## Midgut proteome of susceptible and insecticide-resistant Aedes aegypti strains five days after a blood meal

Midguts were pooled from adult female Aedes aegypti of the insecticide-susceptible New Orleans reference strain and of three isofemale lines derived from a French Guiana island population. They were collected five days after a meal of washed rabbit red cells, when the blood is fully digested. IR03 and IR05 were further selected with the pyrethroid deltamethrin as larvae. IR05 also carries the V1016I knockdown-resistance substitution in the voltage-gated sodium channel, and IR13 is a less resistant line reared without selection. The midgut was chosen because detoxification enzymes such as cytochrome P450s and esterases are expressed there.

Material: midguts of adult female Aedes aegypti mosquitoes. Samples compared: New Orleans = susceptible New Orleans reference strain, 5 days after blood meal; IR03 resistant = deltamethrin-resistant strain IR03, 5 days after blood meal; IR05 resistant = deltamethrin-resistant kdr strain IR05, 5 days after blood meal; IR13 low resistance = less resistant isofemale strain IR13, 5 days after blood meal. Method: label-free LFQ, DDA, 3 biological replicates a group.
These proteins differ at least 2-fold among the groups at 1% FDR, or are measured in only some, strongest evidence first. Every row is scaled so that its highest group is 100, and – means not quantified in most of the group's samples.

Gene	Protein name	New Orleans	IR03 resistant	IR05 resistant	IR13 low resistance
5569075	Uncharacterized protein	100	1	–	2
5564549	Poly(A) RNA polymerase mitochondrial-like central palm domain-containing protein	9	64	100	68
AaeL_AAEL000800	Dipeptidase	18	80	60	100
FOHSDR-2	NADP+-dependent farnesol dehydrogenase 2	18	100	80	61
AaeL_AAEL012578	Phosphoserine aminotransferase	29	63	100	76
AaeL_AAEL004646	AAEL004646-PA	73	100	26	96
5572023	VOC domain-containing protein	100	31	30	29
5568426	Delta-1-pyrroline-5-carboxylate synthase	47	72	100	72

An uncharacterized protein and a VOC domain-containing protein are highest in New Orleans: the first is barely measured in IR03 and IR13 and not detected in IR05. NADP+-dependent farnesol dehydrogenase and a dipeptidase are lowest in New Orleans. Each isofemale line descends from a single female and is inbred, so some differences may reflect genetic background rather than resistance itself.